Title: Human stem cell-derived cardiac microtissues with or without engrafted macrophages at days 3 and 14 (1 to 256 of 770)

Engineered cardiac microtissues were built from human embryonic stem cell-derived cardiomyocytes and fibroblasts, either alone or with added hESC-derived primitive LYVE1+ macrophages resembling yolk sac macrophages. Whole tissues were sampled 3 and 14 days after formation. The early period is when many cardiomyocytes die, and the macrophages clear the apoptotic cells by phosphatidylserine-dependent efferocytosis, a process proposed to drive cardiomyocyte maturation.

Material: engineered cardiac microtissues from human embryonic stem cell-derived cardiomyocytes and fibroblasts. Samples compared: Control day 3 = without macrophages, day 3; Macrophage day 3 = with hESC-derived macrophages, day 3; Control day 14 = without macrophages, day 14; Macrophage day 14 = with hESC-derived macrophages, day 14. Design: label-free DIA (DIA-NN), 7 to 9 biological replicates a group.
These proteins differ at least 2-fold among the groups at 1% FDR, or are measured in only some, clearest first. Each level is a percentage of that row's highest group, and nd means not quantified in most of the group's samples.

Gene	Protein	Control day 3	Macrophage day 3	Control day 14	Macrophage day 14
MB	Myoglobin	5	5	100	68
DES	Desmin	8	9	57	100
CAPG	Macrophage-capping protein	6	100	5	68
CKMT2	Creatine kinase S-type, mitochondrial	20	21	90	100
LGMN	Legumain	10	100	5	57
FUCA1	Tissue alpha-L-fucosidase	7	64	14	100
CPVL	Probable serine carboxypeptidase CPVL	15	62	59	100
CTSZ	Cathepsin Z	7	82	9	100
PYGB	Glycogen phosphorylase, brain form	25	25	97	100
MARCKS	Myristoylated alanine-rich C-kinase substrate	19	100	6	52
TMSB4X	Thymosin beta-4	23	100	8	60
TYMP	Thymidine phosphorylase	10	100	12	52
MLIP	Muscular LMNA-interacting protein	19	19	87	100
GPNMB	Transmembrane glycoprotein NMB	7	46	12	100
SAMHD1	Deoxynucleoside triphosphate triphosphohydrolase SAMHD1	12	100	21	58
CKM	Creatine kinase M-type	20	23	77	100
ITGA2	Integrin alpha-2	100	75	40	11
FABP5	Fatty acid-binding protein 5	16	100	10	90
CTSB	Cathepsin B	13	100	13	97
AGL	Glycogen debranching enzyme	31	31	80	100
SH3BGRL3	SH3 domain-binding glutamic acid-rich-like protein 3	30	100	14	53
TPM3	Tropomyosin alpha-3 chain	34	100	10	69
CALD1	Caldesmon	94	100	18	52
BCAM	Basal cell adhesion molecule	26	25	69	100
TAGLN	Transgelin	100	94	23	17
CNN1	Calponin-1	100	85	21	21
LDB3	LIM domain-binding protein 3	26	30	80	100
PLIN2	Perilipin-2	21	100	57	76
HSPB3	Heat shock protein beta-3	28	30	80	100
GM2A	Ganglioside GM2 activator	17	76	49	100
CLU	Clusterin	27	25	73	100
LIPA	Lysosomal acid lipase/cholesteryl ester hydrolase	18	100	14	83
BLVRB	Flavin reductase (NADPH)	18	100	26	62
FABP4	Fatty acid-binding protein, adipocyte	6	50	5	100
NCAM1	Neural cell adhesion molecule 1	31	29	68	100
FABP3	Fatty acid-binding protein, heart	19	22	69	100
CRIP2	Cysteine-rich protein 2	26	23	77	100
GAA	Lysosomal alpha-glucosidase	19	71	33	100
F13A1	Coagulation factor XIII A chain	nd	100	5	42
LGALS3	Galectin-3	23	100	11	66
KRT7	Keratin, type II cytoskeletal 7	91	100	36	26
VIM	Vimentin	47	100	18	63
DPP7	Dipeptidyl peptidase 2	21	62	48	100
TPM4	Tropomyosin alpha-4 chain	56	100	18	65
TGM2	Protein-glutamine gamma-glutamyltransferase 2	42	38	100	88
NACA	Nascent polypeptide-associated complex subunit alpha, muscle-specific form	30	31	83	100
ALDH18A1	Delta-1-pyrroline-5-carboxylate synthase	100	46	62	20
PDLIM7	PDZ and LIM domain protein 7	100	81	26	27
HSPB2	Heat shock protein beta-2	27	26	71	100
FLNA	Filamin-A	74	100	29	49
TPD52	Tumor protein D52	17	50	57	100
CTSC	Dipeptidyl peptidase 1	20	93	22	100
LCP1	Plastin-2	33	100	18	51
ADSS1	Adenylosuccinate synthetase isozyme 1	36	37	83	100
NECTIN1	Nectin-1	nd	20	87	100
NNMT	Nicotinamide N-methyltransferase	100	79	42	30
NT5DC3	5'-nucleotidase domain-containing protein 3	100	65	52	24
MAN2B1	Lysosomal alpha-mannosidase	22	100	22	71
ARPC1B	Actin-related protein 2/3 complex subunit 1B	39	100	25	57
RAP2B	Ras-related protein Rap-2b	28	100	26	87
PGAM2	Phosphoglycerate mutase 2	34	31	79	100
BMP5	Bone morphogenetic protein 5	nd	16	100	47
GLMP	Glycosylated lysosomal membrane protein	29	100	19	76
ACLY	ATP-citrate synthase	97	100	49	38
CYCS	Cytochrome c	28	36	75	100
PLOD2	Procollagen-lysine,2-oxoglutarate 5-dioxygenase 2	100	66	52	23
CAP1	Adenylyl cyclase-associated protein 1	40	100	23	59
UGDH	UDP-glucose 6-dehydrogenase	100	77	67	35
TXLNB	Beta-taxilin	34	35	90	100
ARRB1	Beta-arrestin-1	29	100	23	57
NAGA	Alpha-N-acetylgalactosaminidase	21	77	25	100
KLHL41	Kelch-like protein 41	33	31	72	100
DNASE2	Deoxyribonuclease-2-alpha	34	100	19	82
TPP2	Tripeptidyl-peptidase 2	39	52	100	85
SYNM	Synemin	33	36	85	100
RRBP1	Ribosome-binding protein 1	62	100	28	55
CTSD	Cathepsin D	18	72	23	100
ANK3	Ankyrin-3	52	40	84	100
HSPB6	Heat shock protein beta-6	100	88	36	33
SPHKAP	A-kinase anchor protein SPHKAP	32	26	100	77
BAG3	BAG family molecular chaperone regulator 3	32	39	70	100
IQGAP1	Ras GTPase-activating-like protein IQGAP1	46	100	29	60
MEST	Mesoderm-specific transcript homolog protein	100	49	45	13
VCAN	Versican core protein	70	63	100	24
HEXB	Beta-hexosaminidase subunit beta	25	71	21	100
INPP4B	Inositol polyphosphate 4-phosphatase type II	nd	20	100	97
APOE	Apolipoprotein E	34	55	79	100
CRYAB	Alpha-crystallin B chain	42	34	100	84
ACP5	Tartrate-resistant acid phosphatase type 5	24	55	nd	100
THBS1	Thrombospondin-1	100	65	39	29
SERPINE2	Glia-derived nexin	100	83	26	36
RHOG	Rho-related GTP-binding protein RhoG	29	100	26	64
MYLK3	Myosin light chain kinase 3	39	39	80	100
RAB32	Ras-related protein Rab-32	32	100	25	70
NPM3	Nucleoplasmin-3	100	87	60	24
LGALS1	Galectin-1	48	100	21	61
DSG2	Desmoglein-2	39	39	62	100
CRABP2	Cellular retinoic acid-binding protein 2	68	100	38	27
FASN	Fatty acid synthase	100	83	53	39
SQOR	Sulfide:quinone oxidoreductase, mitochondrial	39	100	27	69
ALDH1L2	Mitochondrial 10-formyltetrahydrofolate dehydrogenase	100	54	52	28
ANK2	Ankyrin-2	42	43	88	100
GALC	Galactocerebrosidase	35	65	57	100
TPM2	Tropomyosin beta chain	67	100	29	63
KTN1	Kinectin	41	58	75	100
RRAD	GTP-binding protein RAD	31	25	75	100
CTBS	Di-N-acetylchitobiase	22	55	25	100
TRIM72	Tripartite motif-containing protein 72	nd	25	49	100
SDCBP	Syntenin-1	28	100	40	84
CORO1B	Coronin-1B	38	100	29	54
MYL6	Myosin light polypeptide 6	75	100	30	54
CD44	CD44 antigen	76	100	39	59
CSTB	Cystatin-B	18	84	23	100
PDLIM3	PDZ and LIM domain protein 3	88	100	32	50
SHMT2	Serine hydroxymethyltransferase, mitochondrial	100	57	57	34
CNDP2	Cytosolic non-specific dipeptidase	29	100	36	76
APOBEC2	C->U-editing enzyme APOBEC-2	29	41	67	100
CPT1B	Carnitine O-palmitoyltransferase 1, muscle isoform	23	17	100	90
PPT1	Palmitoyl-protein thioesterase 1	29	98	59	100
CTSL	Procathepsin L	36	100	28	69
PYCR1	Pyrroline-5-carboxylate reductase 1, mitochondrial	100	42	70	23
PDLIM1	PDZ and LIM domain protein 1	34	36	80	100
FDXR	NADPH:adrenodoxin oxidoreductase, mitochondrial	100	62	70	37
ATG7	Ubiquitin-like modifier-activating enzyme ATG7	29	100	34	62
PRKAG2	5'-AMP-activated protein kinase subunit gamma-2	55	40	100	81
HLA-B	HLA class I histocompatibility antigen, B alpha chain	68	100	31	55
FTL	Ferritin light chain	37	100	23	56
DBI	Acyl-CoA-binding protein	25	75	52	100
ACTG2	Actin, gamma-enteric smooth muscle	100	97	52	36
ABLIM1	Actin-binding LIM protein 1	36	42	82	100
GSTM2	Glutathione S-transferase Mu 2	33	38	78	100
VASP	Vasodilator-stimulated phosphoprotein	43	100	30	46
MYOZ2	Myozenin-2	39	36	96	100
LAMA4	Laminin subunit alpha-4	36	38	60	100
LASP1	LIM and SH3 domain protein 1	52	100	28	75
VAT1	Synaptic vesicle membrane protein VAT-1 homolog	45	100	29	76
COX6B1	Cytochrome c oxidase subunit 6B1	32	40	72	100
CLTA	Clathrin light chain A	51	100	24	58
NID1	Nidogen-1	39	39	83	100
SNX2	Sorting nexin-2	37	100	36	60
FAM210B	Protein FAM210B, mitochondrial	100	51	45	20
TLN2	Talin-2	49	45	94	100
GFAP	Isoform of P14136, Glial fibrillary acidic protein	27	100	17	39
GLO1	Lactoylglutathione lyase	31	57	59	100
FCGR1A	High affinity immunoglobulin gamma Fc receptor I	nd	100	nd	13
GGCT	Gamma-glutamylcyclotransferase	30	38	64	100
GNPDA1	Glucosamine-6-phosphate deaminase 1	33	100	44	65
PPP1R12B	Protein phosphatase 1 regulatory subunit 12B	34	37	84	100
CORO1C	Coronin-1C	48	100	32	67
HMOX1	Heme oxygenase 1	68	100	34	42
GRB2	Growth factor receptor-bound protein 2	31	100	44	84
SPOCK1	Testican-1	77	56	100	17
EML1	Echinoderm microtubule-associated protein-like 1	nd	32	90	100
PLCXD3	PI-PLC X domain-containing protein 3	nd	20	100	86
OPLAH	5-oxoprolinase	41	66	90	100
GALK1	Galactokinase	35	43	66	100
CORO6	Coronin-6	42	44	85	100
PTGR2	Prostaglandin reductase 2	33	49	100	98
HMGB1	High mobility group protein B1	38	53	80	100
DAG1	Dystroglycan 1	43	51	80	100
PNP	Purine nucleoside phosphorylase	57	100	28	53
GOT1	Aspartate aminotransferase, cytoplasmic	37	39	85	100
LIG3	DNA ligase 3	100	44	52	18
GFPT1	Glutamine--fructose-6-phosphate aminotransferase [isomerizing] 1	100	91	63	42
MDH1	Malate dehydrogenase, cytoplasmic	37	47	86	100
MYL2	Myosin regulatory light chain 2, ventricular/cardiac muscle isoform	35	41	77	100
MRC1	Macrophage mannose receptor 1	85	100	nd	25
NDRG4	Protein NDRG4	28	48	80	100
MYL9	Myosin regulatory light polypeptide 9	91	100	40	49
HTRA1	Serine protease HTRA1	52	39	100	74
CORO1A	Coronin-1A	nd	100	nd	26
PTGIS	Prostacyclin synthase	100	57	50	23
ALDOC	Fructose-bisphosphate aldolase C	39	47	100	93
NPEPL1	Probable aminopeptidase NPEPL1	41	48	76	100
CP	Ceruloplasmin	64	36	100	85
COL14A1	Collagen alpha-1(XIV) chain	47	42	81	100
SERPINH1	Serpin H1	100	75	57	41
DIAPH2	Protein diaphanous homolog 2	49	100	27	60
ASAH1	Acid ceramidase	27	45	63	100
NT5E	5'-nucleotidase	100	64	65	30
COL18A1	Collagen alpha-1(XVIII) chain	39	34	100	40
SPTB	Spectrin beta chain, erythrocytic	44	40	88	100
SYNPO2	Synaptopodin-2	41	37	100	98
PYGM	Glycogen phosphorylase, muscle form	44	48	79	100
PSAT1	Phosphoserine aminotransferase	100	85	58	34
DTNA	Dystrobrevin alpha	34	54	94	100
NIPSNAP3B	Protein NipSnap homolog 3B	67	39	100	90
SCLY	Selenocysteine lyase	nd	35	76	100
FDFT1	Squalene synthase	100	50	39	31
ARRB2	Beta-arrestin-2	nd	100	nd	22
COX17	Cytochrome c oxidase copper chaperone	37	50	71	100
FHL2	Four and a half LIM domains protein 2	30	40	87	100
ATOX1	Copper transport protein ATOX1	33	100	37	92
CD276	CD276 antigen	100	78	51	34
ADD2	Beta-adducin	39	34	79	100
LAP3	Cytosol aminopeptidase	40	100	47	67
COL8A1	Collagen alpha-1(VIII) chain	94	100	29	57
MGLL	Monoglyceride lipase	34	100	27	81
STX7	Syntaxin-7	43	95	41	100
HPRT1	Hypoxanthine-guanine phosphoribosyltransferase	39	66	77	100
SLC3A2	Amino acid transporter heavy chain SLC3A2	97	100	50	34
RAB7A	Ras-related protein Rab-7a	49	100	38	80
STK24	Serine/threonine-protein kinase 24	30	50	91	100
AK1	Adenylate kinase isoenzyme 1	41	41	88	100
HRC	Sarcoplasmic reticulum histidine-rich calcium-binding protein	47	44	76	100
TAGLN2	Transgelin-2	80	100	30	72
AAMDC	Mth938 domain-containing protein	22	47	80	100
TOM1	Target of Myb1 membrane trafficking protein	38	81	68	100
GYG2	Glycogenin-2	38	25	100	84
GPD1L	Glycerol-3-phosphate dehydrogenase 1-like protein	39	52	88	100
HSD17B8	(3R)-3-hydroxyacyl-CoA dehydrogenase	66	37	100	58
TWF2	Twinfilin-2	40	100	34	69
KIF13A	Kinesin-like protein KIF13A	40	46	85	100
LAMA2	Laminin subunit alpha-2	52	42	100	91
G6PD	Glucose-6-phosphate 1-dehydrogenase	85	100	50	43
UCHL1	Ubiquitin carboxyl-terminal hydrolase isozyme L1	93	100	44	41
MAP1LC3B2/MAP1LC3B	Microtubule-associated protein 1 light chain 3 beta 2	100	97	43	48
COA6	Cytochrome c oxidase assembly factor 6 homolog	36	52	66	100
STYXL2	Serine/threonine/tyrosine-interacting-like protein 2	41	38	77	100
PDK1	[Pyruvate dehydrogenase (acetyl-transferring)] kinase isozyme 1, mitochondrial	100	43	70	34
PLEKHO2	Pleckstrin homology domain-containing family O member 2	53	100	33	64
DECR1	2,4-dienoyl-CoA reductase [(3E)-enoyl-CoA-producing], mitochondrial	74	48	100	82
AKR1B1	Aldo-keto reductase family 1 member B1	34	59	54	100
PPIG	Peptidyl-prolyl cis-trans isomerase G	100	70	70	44
PDZD11	PDZ domain-containing protein 11	nd	23	100	82
MGST1	Microsomal glutathione S-transferase 1	100	55	46	22
POLDIP2	Polymerase delta-interacting protein 2	100	55	84	47
ALDH1B1	Aldehyde dehydrogenase X, mitochondrial	100	61	82	41
NAGK	N-acetyl-D-glucosamine kinase	40	100	42	68
S100A11	Protein S100-A11	56	100	26	54
ACTN4	Alpha-actinin-4	84	100	49	48
GPX1	Glutathione peroxidase 1	41	100	39	69
PROCR	Endothelial protein C receptor	100	80	25	53
ACYP2	Acylphosphatase-2	31	43	79	100
LMO7	LIM domain only protein 7	49	47	84	100
PRKAR2A	cAMP-dependent protein kinase type II-alpha regulatory subunit	46	55	100	87
CLPX	ATP-dependent clpX-like chaperone, mitochondrial	100	61	76	41
LANCL1	Glutathione S-transferase LANCL1	46	54	81	100
CSRP1	Cysteine and glycine-rich protein 1	100	85	43	54
KCTD12	BTB/POZ domain-containing protein KCTD12	42	100	39	47
ACO2	Aconitate hydratase, mitochondrial	81	49	100	75
PLS3	Plastin-3	100	87	51	46
CD163	Scavenger receptor cysteine-rich type 1 protein M130	nd	100	nd	24
HMGB2	High mobility group protein B2	46	59	100	99
ATP6V1F	V-type proton ATPase subunit F	42	100	31	58
ORM1	Alpha-1-acid glycoprotein 1	39	21	47	100
DHCR7	7-dehydrocholesterol reductase	100	54	54	25
MICAL1	[F-actin]-monooxygenase MICAL1	21	100	nd	33
HLA-DRB1	HLA class II histocompatibility antigen, DRB1 beta chain	nd	28	nd	100
CYRIB	CYFIP-related Rac1 interactor B	41	100	58	93
MYOF	Myoferlin	100	65	56	37
RNPEP	Aminopeptidase B	45	100	37	61
IDH3A	Isocitrate dehydrogenase [NAD] subunit alpha, mitochondrial	77	49	100	79
GNS	N-acetylglucosamine-6-sulfatase	36	95	37	100
LIN28A	Protein lin-28 homolog A	100	70	87	38
CPNE5	Copine-5	31	38	88	100

Lysosomal and macrophage proteins such as legumain, cathepsins Z and B, GPNMB, CAPG and alpha-L-fucosidase peak in the tissues that contain macrophages, partly because the macrophages themselves contribute them. Cardiac maturation proteins such as myoglobin, muscle and mitochondrial creatine kinases, desmin and MLIP are far higher at day 14 than at day 3. Smooth-muscle-type proteins transgelin and calponin-1 run the other way and are highest at day 3.